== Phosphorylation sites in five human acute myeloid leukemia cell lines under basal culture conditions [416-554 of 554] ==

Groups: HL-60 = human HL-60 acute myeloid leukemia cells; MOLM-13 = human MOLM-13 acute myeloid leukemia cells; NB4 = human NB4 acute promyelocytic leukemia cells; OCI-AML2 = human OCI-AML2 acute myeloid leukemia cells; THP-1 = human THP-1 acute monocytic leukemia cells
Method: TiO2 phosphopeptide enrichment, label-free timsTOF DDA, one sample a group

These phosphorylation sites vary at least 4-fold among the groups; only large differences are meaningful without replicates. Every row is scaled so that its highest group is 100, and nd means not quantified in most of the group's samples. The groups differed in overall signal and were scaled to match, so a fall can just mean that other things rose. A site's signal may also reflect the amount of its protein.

SUB1 S9, Activated RNA polymerase II transcriptional coactivator p15 [P53999]  HL-60 = 45, MOLM-13 = nd, NB4 = 69, OCI-AML2 = 100, THP-1 = 15
IRF2BP2 S240, Interferon regulatory factor 2-binding protein 2 [Q7Z5L9]  HL-60 = 31, MOLM-13 = 100, NB4 = 33, OCI-AML2 = 7, THP-1 = 47
IGF2BP1 S181, Insulin-like growth factor 2 mRNA-binding protein 1 [Q9NZI8]  HL-60 = 100, MOLM-13 = nd, NB4 = 54, OCI-AML2 = nd, THP-1 = 11
NOC2L S49, Nucleolar complex protein 2 homolog [Q9Y3T9]  HL-60 = nd, MOLM-13 = 18, NB4 = 100, OCI-AML2 = nd, THP-1 = nd
MAX S11, Protein max [P61244]  HL-60 = nd, MOLM-13 = nd, NB4 = 19, OCI-AML2 = 100, THP-1 = 15
DENND4C S1099, DENN domain-containing protein 4C [Q5VZ89]  HL-60 = 76, MOLM-13 = 18, NB4 = 77, OCI-AML2 = 100, THP-1 = 98
NOP2 S732, 28S rRNA (cytosine(4447)-C(5))-methyltransferase [P46087]  HL-60 = nd, MOLM-13 = 23, NB4 = 100, OCI-AML2 = nd, THP-1 = 17
SPN S351, Leukosialin [P16150]  HL-60 = nd, MOLM-13 = 100, NB4 = 11, OCI-AML2 = 33, THP-1 = 12
GSE1 S826 and/or S828, Genetic suppressor element 1 [Q14687]  HL-60 = 55, MOLM-13 = 100, NB4 = 25, OCI-AML2 = nd, THP-1 = nd
AMPD2 S114, AMP deaminase 2 [Q01433]  HL-60 = 78, MOLM-13 = 19, NB4 = nd, OCI-AML2 = 100, THP-1 = 8
CCAR2 S681, Cell cycle and apoptosis regulator protein 2 [Q8N163]  HL-60 = 23, MOLM-13 = 100, NB4 = 9, OCI-AML2 = nd, THP-1 = nd
ZNF106 S1370, Zinc finger protein 106 [Q9H2Y7]  HL-60 = 61, MOLM-13 = 19, NB4 = 54, OCI-AML2 = 100, THP-1 = 47
MEPCE S152, 7SK snRNA methylphosphate capping enzyme [Q7L2J0]  HL-60 = 26, MOLM-13 = 100, NB4 = nd, OCI-AML2 = 70, THP-1 = 16
PHC3 T609 and/or S616, Polyhomeotic-like protein 3 [Q8NDX5]  HL-60 = 45, MOLM-13 = 30, NB4 = 13, OCI-AML2 = nd, THP-1 = 100
ZBTB7A S337, Zinc finger and BTB domain-containing protein 7A [O95365]  HL-60 = 34, MOLM-13 = 100, NB4 = 23, OCI-AML2 = 97, THP-1 = nd
TFPT S180, TCF3 fusion partner [P0C1Z6]  HL-60 = 75, MOLM-13 = 100, NB4 = 14, OCI-AML2 = 78, THP-1 = 84
SRRM2 S1387, Serine/arginine repetitive matrix protein 2 [Q9UQ35]  HL-60 = nd, MOLM-13 = 100, NB4 = 12, OCI-AML2 = nd, THP-1 = nd
USP8 S718, Ubiquitin carboxyl-terminal hydrolase 8 [P40818]  HL-60 = 17, MOLM-13 = 43, NB4 = 11, OCI-AML2 = nd, THP-1 = 100
SRRM2 S1463, Serine/arginine repetitive matrix protein 2 [Q9UQ35]  HL-60 = 100, MOLM-13 = 97, NB4 = nd, OCI-AML2 = 33, THP-1 = 13
CPSF2 S423, Cleavage and polyadenylation specificity factor subunit 2 [Q9P2I0]  HL-60 = nd, MOLM-13 = 17, NB4 = nd, OCI-AML2 = nd, THP-1 = 100
RCOR1 S127, REST corepressor 1 [Q9UKL0]  HL-60 = nd, MOLM-13 = 24, NB4 = 100, OCI-AML2 = nd, THP-1 = nd
MAP4 S358, Microtubule-associated protein 4 [P27816]  HL-60 = 100, MOLM-13 = 31, NB4 = 68, OCI-AML2 = nd, THP-1 = 20
DOCK8 S904, Dedicator of cytokinesis protein 8 [Q8NF50]  HL-60 = 84, MOLM-13 = 41, NB4 = 49, OCI-AML2 = 100, THP-1 = 19
IWS1 S398, Protein IWS1 homolog [Q96ST2]  HL-60 = 24, MOLM-13 = 100, NB4 = 22, OCI-AML2 = 28, THP-1 = nd
AGFG1 S181, Arf-GAP domain and FG repeat-containing protein 1 [P52594]  HL-60 = 80, MOLM-13 = 41, NB4 = 87, OCI-AML2 = 100, THP-1 = 14
IWS1 S422, Protein IWS1 homolog [Q96ST2]  HL-60 = 15, MOLM-13 = 11, NB4 = 100, OCI-AML2 = nd, THP-1 = 53
WDR20 S434, WD repeat-containing protein 20 [Q8TBZ3]  HL-60 = 12, MOLM-13 = 17, NB4 = 100, OCI-AML2 = 29, THP-1 = 83
LRRFIP1 S768, Leucine-rich repeat flightless-interacting protein 1 [Q32MZ4]  HL-60 = nd, MOLM-13 = nd, NB4 = 30, OCI-AML2 = 100, THP-1 = 25
TCP1 S544, T-complex protein 1 subunit alpha [P17987]  HL-60 = 65, MOLM-13 = 100, NB4 = 82, OCI-AML2 = 49, THP-1 = 17
REPS1 S272, RalBP1-associated Eps domain-containing protein 1 [Q96D71]  HL-60 = 21, MOLM-13 = 100, NB4 = nd, OCI-AML2 = nd, THP-1 = nd
OGFR S484, Opioid growth factor receptor [Q9NZT2]  HL-60 = 100, MOLM-13 = nd, NB4 = 20, OCI-AML2 = nd, THP-1 = nd
SRSF2 S212, Serine/arginine-rich splicing factor 2 [Q01130]  HL-60 = 100, MOLM-13 = 77, NB4 = 23, OCI-AML2 = nd, THP-1 = nd
JADE3 S566, Protein Jade-3 [Q92613]  HL-60 = 22, MOLM-13 = 20, NB4 = 100, OCI-AML2 = nd, THP-1 = nd
MYCBP2 T2683, E3 ubiquitin-protein ligase MYCBP2 [O75592]  HL-60 = 100, MOLM-13 = 36, NB4 = 24, OCI-AML2 = nd, THP-1 = nd
ZNF516 S116, Zinc finger protein 516 [Q92618]  HL-60 = 17, MOLM-13 = nd, NB4 = nd, OCI-AML2 = 100, THP-1 = nd
HNRNPC S233, Heterogeneous nuclear ribonucleoproteins C1/C2 [P07910]  HL-60 = 100, MOLM-13 = nd, NB4 = 14, OCI-AML2 = nd, THP-1 = nd
CHAF1B S410, Chromatin assembly factor 1 subunit B [Q13112]  HL-60 = 13, MOLM-13 = 19, NB4 = nd, OCI-AML2 = 27, THP-1 = 100
HSPH1 S809, Heat shock protein 105 kDa [Q92598]  HL-60 = 12, MOLM-13 = 33, NB4 = nd, OCI-AML2 = 100, THP-1 = nd
NUFIP2 S652, FMR1-interacting protein NUFIP2 [Q7Z417]  HL-60 = 100, MOLM-13 = 63, NB4 = 5, OCI-AML2 = 13, THP-1 = nd
SH3KBP1 S587, SH3 domain-containing kinase-binding protein 1 [Q96B97]  HL-60 = nd, MOLM-13 = 100, NB4 = nd, OCI-AML2 = 19, THP-1 = nd
ANP32A S17, Acidic leucine-rich nuclear phosphoprotein 32 family member A [P39687]  HL-60 = 49, MOLM-13 = 100, NB4 = 41, OCI-AML2 = 77, THP-1 = 15
NOLC1 S538, Nucleolar and coiled-body phosphoprotein 1 [Q14978]  HL-60 = 100, MOLM-13 = nd, NB4 = 11, OCI-AML2 = 9, THP-1 = 33
BAP1 S327, Ubiquitin carboxyl-terminal hydrolase BAP1 [Q92560]  HL-60 = 33, MOLM-13 = 22, NB4 = 52, OCI-AML2 = 21, THP-1 = 100
ZC3HAV1 S275, Zinc finger CCCH-type antiviral protein 1 [Q7Z2W4]  HL-60 = 100, MOLM-13 = 68, NB4 = 42, OCI-AML2 = 17, THP-1 = 85
C2CD5 S662, C2 domain-containing protein 5 [Q86YS7]  HL-60 = 100, MOLM-13 = 76, NB4 = 90, OCI-AML2 = 98, THP-1 = 19
ARGLU1 S77, Arginine and glutamate-rich protein 1 [Q9NWB6]  HL-60 = 100, MOLM-13 = 21, NB4 = nd, OCI-AML2 = 66, THP-1 = nd
RCSD1 S351, CapZ-interacting protein [Q6JBY9]  HL-60 = 35, MOLM-13 = 30, NB4 = 20, OCI-AML2 = 100, THP-1 = 35
STK10 T952, Serine/threonine-protein kinase 10 [O94804]  HL-60 = 68, MOLM-13 = 100, NB4 = 15, OCI-AML2 = nd, THP-1 = nd
GFPT1 S261, Glutamine--fructose-6-phosphate aminotransferase [isomerizing] 1 [Q06210]  HL-60 = nd, MOLM-13 = 63, NB4 = 23, OCI-AML2 = nd, THP-1 = 100
AGFG1 T177, Arf-GAP domain and FG repeat-containing protein 1 [P52594]  HL-60 = 93, MOLM-13 = 47, NB4 = 100, OCI-AML2 = 76, THP-1 = 16
CBX8 S311, Chromobox protein homolog 8 [Q9HC52]  HL-60 = nd, MOLM-13 = 100, NB4 = 21, OCI-AML2 = nd, THP-1 = nd
ILF3 S382, Interleukin enhancer-binding factor 3 [Q12906]  HL-60 = 41, MOLM-13 = 7, NB4 = 100, OCI-AML2 = nd, THP-1 = nd
PALM2AKAP2 S624, PALM2-AKAP2 fusion protein [Q9Y2D5]  HL-60 = 21, MOLM-13 = 62, NB4 = 100, OCI-AML2 = nd, THP-1 = 13
LEO1 S614, RNA polymerase-associated protein LEO1 [Q8WVC0]  HL-60 = nd, MOLM-13 = 25, NB4 = 33, OCI-AML2 = 63, THP-1 = 100
HDGFL2 S652, Hepatoma-derived growth factor-related protein 2 [Q7Z4V5]  HL-60 = 22, MOLM-13 = 52, NB4 = 100, OCI-AML2 = nd, THP-1 = 68
SRSF2 S220, Serine/arginine-rich splicing factor 2 [Q01130]  HL-60 = 100, MOLM-13 = nd, NB4 = 81, OCI-AML2 = nd, THP-1 = 22
MAP4 S941, Microtubule-associated protein 4 [P27816]  HL-60 = nd, MOLM-13 = 5, NB4 = 100, OCI-AML2 = nd, THP-1 = 10
LARP1 S521, La-related protein 1 [Q6PKG0]  HL-60 = 100, MOLM-13 = 45, NB4 = 19, OCI-AML2 = 25, THP-1 = 17
ERCC5 T338, DNA excision repair protein ERCC-5 [P28715]  HL-60 = 25, MOLM-13 = 13, NB4 = nd, OCI-AML2 = nd, THP-1 = 100
NPM1 S260, Nucleophosmin [P06748]  HL-60 = 12, MOLM-13 = 83, NB4 = nd, OCI-AML2 = 100, THP-1 = nd
NUCKS1 S144, Nuclear ubiquitous casein and cyclin-dependent kinase substrate 1 [Q9H1E3]  HL-60 = 54, MOLM-13 = nd, NB4 = 21, OCI-AML2 = 100, THP-1 = nd
NOC2L S56, Nucleolar complex protein 2 homolog [Q9Y3T9]  HL-60 = nd, MOLM-13 = 24, NB4 = 100, OCI-AML2 = nd, THP-1 = nd
FMNL1 S624, Formin-like protein 1 [O95466]  HL-60 = 100, MOLM-13 = 64, NB4 = 17, OCI-AML2 = nd, THP-1 = 38
EHBP1 S1058, EH domain-binding protein 1 [Q8NDI1]  HL-60 = 100, MOLM-13 = nd, NB4 = 48, OCI-AML2 = nd, THP-1 = 18
USP42 S1219, Ubiquitin carboxyl-terminal hydrolase 42 [Q9H9J4]  HL-60 = 90, MOLM-13 = 10, NB4 = 100, OCI-AML2 = nd, THP-1 = nd
RRP8 S106, Ribosomal RNA-processing protein 8 [O43159]  HL-60 = 73, MOLM-13 = 100, NB4 = 19, OCI-AML2 = nd, THP-1 = nd
LARP1 S517, La-related protein 1 [Q6PKG0]  HL-60 = 100, MOLM-13 = 14, NB4 = 5, OCI-AML2 = nd, THP-1 = nd
SRSF10 S133, Serine/arginine-rich splicing factor 10 [O75494]  HL-60 = nd, MOLM-13 = 100, NB4 = 27, OCI-AML2 = nd, THP-1 = 23
PDS5B S1162, Sister chromatid cohesion protein PDS5 homolog B [Q9NTI5]  HL-60 = 100, MOLM-13 = nd, NB4 = 19, OCI-AML2 = nd, THP-1 = nd
EEIG2 S288, EEIG family member 2 [Q5T8I3]  HL-60 = 24, MOLM-13 = 46, NB4 = 36, OCI-AML2 = 100, THP-1 = 92
GRK2 S670, Beta-adrenergic receptor kinase 1 [P25098]  HL-60 = 100, MOLM-13 = 28, NB4 = nd, OCI-AML2 = 17, THP-1 = nd
HDAC1 S423, Histone deacetylase 1 [Q13547]  HL-60 = 100, MOLM-13 = 99, NB4 = 22, OCI-AML2 = nd, THP-1 = nd
HUWE1 S1907, E3 ubiquitin-protein ligase HUWE1 [Q7Z6Z7]  HL-60 = 24, MOLM-13 = 100, NB4 = nd, OCI-AML2 = 25, THP-1 = 29
BRAF S447, Serine/threonine-protein kinase B-raf [P15056]  HL-60 = 46, MOLM-13 = 77, NB4 = 34, OCI-AML2 = 24, THP-1 = 100
EIF4G1 S1596, Eukaryotic translation initiation factor 4 gamma 1 [Q04637]  HL-60 = 67, MOLM-13 = 39, NB4 = 1, OCI-AML2 = 100, THP-1 = 80
CXXC1 S138, CXXC-type zinc finger protein 1 [Q9P0U4]  HL-60 = 38, MOLM-13 = 18, NB4 = 100, OCI-AML2 = nd, THP-1 = nd
TRA2A S16, Transformer-2 protein homolog alpha [Q13595]  HL-60 = 100, MOLM-13 = nd, NB4 = nd, OCI-AML2 = nd, THP-1 = 19
KIAA0930 S324, Uncharacterized protein KIAA0930 [Q6ICG6]  HL-60 = 100, MOLM-13 = 21, NB4 = nd, OCI-AML2 = nd, THP-1 = nd
GTF2F1 T331, General transcription factor IIF subunit 1 [P35269]  HL-60 = nd, MOLM-13 = 14, NB4 = nd, OCI-AML2 = nd, THP-1 = 100
DKC1 S21, H/ACA ribonucleoprotein complex subunit DKC1 [O60832]  HL-60 = 100, MOLM-13 = 79, NB4 = 72, OCI-AML2 = 20, THP-1 = nd
BNIP3L S120, BCL2/adenovirus E1B 19 kDa protein-interacting protein 3-like [O60238]  HL-60 = 10, MOLM-13 = 100, NB4 = 22, OCI-AML2 = 53, THP-1 = 30
RNPEP S7, Aminopeptidase B [Q9H4A4]  HL-60 = 45, MOLM-13 = 16, NB4 = 30, OCI-AML2 = 100, THP-1 = 21
SMN1 S31, Survival motor neuron protein [Q16637]  HL-60 = 33, MOLM-13 = 27, NB4 = 62, OCI-AML2 = 15, THP-1 = 100
STIM1 S519, Stromal interaction molecule 1 [Q13586]  HL-60 = 100, MOLM-13 = 19, NB4 = 38, OCI-AML2 = 40, THP-1 = nd
ATG16L1 S287, Autophagy-related protein 16-1 [Q676U5]  HL-60 = nd, MOLM-13 = 18, NB4 = nd, OCI-AML2 = 100, THP-1 = 53
RANBP2 T779, E3 SUMO-protein ligase RanBP2 [P49792]  HL-60 = 100, MOLM-13 = nd, NB4 = 23, OCI-AML2 = nd, THP-1 = nd
TMSB4X S2, Thymosin beta-4 [P62328]  HL-60 = 100, MOLM-13 = 89, NB4 = 57, OCI-AML2 = 59, THP-1 = 12
PPA2 S317, Inorganic pyrophosphatase 2, mitochondrial [Q9H2U2]  HL-60 = 100, MOLM-13 = 24, NB4 = 44, OCI-AML2 = 65, THP-1 = nd
HTATSF1 S498, 17S U2 SnRNP complex component HTATSF1 [O43719]  HL-60 = 100, MOLM-13 = nd, NB4 = nd, OCI-AML2 = 13, THP-1 = 24
IWS1 S415, Protein IWS1 homolog [Q96ST2]  HL-60 = nd, MOLM-13 = nd, NB4 = 19, OCI-AML2 = nd, THP-1 = 100
RALBP1 S34, RalA-binding protein 1 [Q15311]  HL-60 = 100, MOLM-13 = 16, NB4 = nd, OCI-AML2 = nd, THP-1 = nd
INTS1 S1327, Integrator complex subunit 1 [Q8N201]  HL-60 = nd, MOLM-13 = nd, NB4 = 24, OCI-AML2 = 100, THP-1 = nd
SRRM2 S778, Serine/arginine repetitive matrix protein 2 [Q9UQ35]  HL-60 = nd, MOLM-13 = 56, NB4 = 100, OCI-AML2 = 9, THP-1 = 92
CHAMP1 S436, Chromosome alignment-maintaining phosphoprotein 1 [Q96JM3]  HL-60 = 100, MOLM-13 = 24, NB4 = 43, OCI-AML2 = nd, THP-1 = nd
DFFA S28, DNA fragmentation factor subunit alpha [O00273]  HL-60 = 100, MOLM-13 = nd, NB4 = 24, OCI-AML2 = nd, THP-1 = nd
TARS1 S8, Threonine--tRNA ligase 1, cytoplasmic [P26639]  HL-60 = nd, MOLM-13 = nd, NB4 = 11, OCI-AML2 = 100, THP-1 = nd
SRRM2 S973, Serine/arginine repetitive matrix protein 2 [Q9UQ35]  HL-60 = 100, MOLM-13 = 15, NB4 = 17, OCI-AML2 = 27, THP-1 = 10
TOR1AIP1 S154, Torsin-1A-interacting protein 1 [Q5JTV8]  HL-60 = nd, MOLM-13 = 46, NB4 = 100, OCI-AML2 = 32, THP-1 = 16
SAP130 S875, Histone deacetylase complex subunit SAP130 [Q9H0E3]  HL-60 = nd, MOLM-13 = 11, NB4 = 100, OCI-AML2 = nd, THP-1 = nd
HNRNPUL2 S193, Heterogeneous nuclear ribonucleoprotein U-like protein 2 [Q1KMD3]  HL-60 = 100, MOLM-13 = 9, NB4 = nd, OCI-AML2 = nd, THP-1 = 23
SRRM2 S2407 and/or T2409, Serine/arginine repetitive matrix protein 2 [Q9UQ35]  HL-60 = nd, MOLM-13 = 13, NB4 = nd, OCI-AML2 = nd, THP-1 = 100
PDHA1 S293, Pyruvate dehydrogenase E1 component subunit alpha, somatic form, mitochondrial [P08559]  HL-60 = 16, MOLM-13 = 100, NB4 = nd, OCI-AML2 = 66, THP-1 = 16
FLCN S62, Folliculin [Q8NFG4]  HL-60 = nd, MOLM-13 = 21, NB4 = nd, OCI-AML2 = 100, THP-1 = nd
SRRM2 S780, Serine/arginine repetitive matrix protein 2 [Q9UQ35]  HL-60 = nd, MOLM-13 = 25, NB4 = 47, OCI-AML2 = 41, THP-1 = 100
ZC3H4 S1275, Zinc finger CCCH domain-containing protein 4 [Q9UPT8]  HL-60 = 100, MOLM-13 = nd, NB4 = 15, OCI-AML2 = nd, THP-1 = nd
DCP1A S353, mRNA-decapping enzyme 1A [Q9NPI6]  HL-60 = 22, MOLM-13 = nd, NB4 = 100, OCI-AML2 = nd, THP-1 = nd
THRAP3 S379, Thyroid hormone receptor-associated protein 3 [Q9Y2W1]  HL-60 = 67, MOLM-13 = 100, NB4 = 40, OCI-AML2 = 22, THP-1 = 39
THOC5 S28, THO complex subunit 5 [Q13769]  HL-60 = 100, MOLM-13 = 12, NB4 = nd, OCI-AML2 = nd, THP-1 = nd
TOMM70 T85, Mitochondrial import receptor subunit TOM70 [O94826]  HL-60 = 100, MOLM-13 = 20, NB4 = nd, OCI-AML2 = nd, THP-1 = 58
RSRC2 S32, Arginine/serine-rich coiled-coil protein 2 [Q7L4I2]  HL-60 = 100, MOLM-13 = 21, NB4 = 14, OCI-AML2 = nd, THP-1 = 49
TBC1D5 S554, TBC1 domain family member 5 [Q92609]  HL-60 = 100, MOLM-13 = 70, NB4 = 64, OCI-AML2 = 20, THP-1 = nd
EPB41L2 S598, Band 4.1-like protein 2 [O43491]  HL-60 = nd, MOLM-13 = nd, NB4 = 21, OCI-AML2 = 100, THP-1 = nd
OSBP S379, Oxysterol-binding protein 1 [P22059]  HL-60 = 100, MOLM-13 = 81, NB4 = 48, OCI-AML2 = 22, THP-1 = nd
APIP S87, Methylthioribulose-1-phosphate dehydratase [Q96GX9]  HL-60 = 100, MOLM-13 = nd, NB4 = 15, OCI-AML2 = nd, THP-1 = nd
CDK13 S525, Cyclin-dependent kinase 13 [Q14004]  HL-60 = nd, MOLM-13 = 42, NB4 = nd, OCI-AML2 = 100, THP-1 = 24
NCOR1 S2184, Nuclear receptor corepressor 1 [O75376]  HL-60 = 75, MOLM-13 = nd, NB4 = 24, OCI-AML2 = 100, THP-1 = nd
ARHGAP4 S418, Rho GTPase-activating protein 4 [P98171]  HL-60 = 100, MOLM-13 = 20, NB4 = nd, OCI-AML2 = nd, THP-1 = nd
PRP4K Y849, Serine/threonine-protein kinase PRP4 homolog [Q13523]  HL-60 = 25, MOLM-13 = 20, NB4 = 100, OCI-AML2 = 37, THP-1 = 26
RBBP8 T315, DNA endonuclease RBBP8 [Q99708]  HL-60 = 100, MOLM-13 = 20, NB4 = nd, OCI-AML2 = nd, THP-1 = nd
SRRM2 S974, Serine/arginine repetitive matrix protein 2 [Q9UQ35]  HL-60 = 100, MOLM-13 = 18, NB4 = 21, OCI-AML2 = 30, THP-1 = 13
RBMX2 S188, RNA-binding motif protein, X-linked 2 [Q9Y388]  HL-60 = nd, MOLM-13 = nd, NB4 = 24, OCI-AML2 = nd, THP-1 = 100
SMARCA4 S1640, SWI/SNF-related matrix-associated actin-dependent regulator of chromatin subfamily A member 4 [P51532]  HL-60 = 71, MOLM-13 = 9, NB4 = 52, OCI-AML2 = 99, THP-1 = 100
ABCC5 S509, ATP-binding cassette sub-family C member 5 [O15440]  HL-60 = 100, MOLM-13 = nd, NB4 = nd, OCI-AML2 = 12, THP-1 = nd
SRRM2 S783, Serine/arginine repetitive matrix protein 2 [Q9UQ35]  HL-60 = nd, MOLM-13 = 72, NB4 = 85, OCI-AML2 = 24, THP-1 = 100
ACIN1 S388, Apoptotic chromatin condensation inducer in the nucleus [Q9UKV3]  HL-60 = 100, MOLM-13 = 68, NB4 = nd, OCI-AML2 = nd, THP-1 = 16
SEC16A S1350, Protein transport protein Sec16A [O15027]  HL-60 = 100, MOLM-13 = 9, NB4 = nd, OCI-AML2 = nd, THP-1 = nd
ITGA4 S1021, Integrin alpha-4 [P13612]  HL-60 = 33, MOLM-13 = 18, NB4 = nd, OCI-AML2 = nd, THP-1 = 100
RBM7 S136, RNA-binding protein 7 [Q9Y580]  HL-60 = 21, MOLM-13 = 100, NB4 = nd, OCI-AML2 = nd, THP-1 = 19
ZEB2 S1203, Zinc finger E-box-binding homeobox 2 [O60315]  HL-60 = nd, MOLM-13 = 5, NB4 = nd, OCI-AML2 = 8, THP-1 = 100
RPS27 S11, Small ribosomal subunit protein eS27 [P42677]  HL-60 = 16, MOLM-13 = 36, NB4 = 75, OCI-AML2 = nd, THP-1 = 100
PML S518 and/or S527, Protein PML [P29590]  HL-60 = 62, MOLM-13 = 40, NB4 = 9, OCI-AML2 = 17, THP-1 = 100
ZNF318 S136, Zinc finger protein 318 [Q5VUA4]  HL-60 = 29, MOLM-13 = 18, NB4 = nd, OCI-AML2 = 100, THP-1 = nd
GPATCH8 S1107, G patch domain-containing protein 8 [Q9UKJ3]  HL-60 = 57, MOLM-13 = 19, NB4 = 100, OCI-AML2 = 77, THP-1 = 47
RAB11FIP1 S339, Rab11 family-interacting protein 1 [Q6WKZ4]  HL-60 = nd, MOLM-13 = 51, NB4 = 23, OCI-AML2 = nd, THP-1 = 100
PI4KB S428, Phosphatidylinositol 4-kinase beta [Q9UBF8]  HL-60 = 60, MOLM-13 = nd, NB4 = 21, OCI-AML2 = nd, THP-1 = 100
MAP2K7 S61, Dual specificity mitogen-activated protein kinase kinase 7 [O14733]  HL-60 = 25, MOLM-13 = nd, NB4 = 46, OCI-AML2 = nd, THP-1 = 100
SMARCA2 S1377, SWI/SNF-related matrix-associated actin-dependent regulator of chromatin subfamily A member 2 [P51531]  HL-60 = 25, MOLM-13 = 41, NB4 = nd, OCI-AML2 = nd, THP-1 = 100
DDX21 S89, Nucleolar RNA helicase 2 [Q9NR30]  HL-60 = nd, MOLM-13 = 14, NB4 = nd, OCI-AML2 = nd, THP-1 = 100
DACH1 T582, Dachshund homolog 1 [Q9UI36]  HL-60 = nd, MOLM-13 = 100, NB4 = nd, OCI-AML2 = nd, THP-1 = 19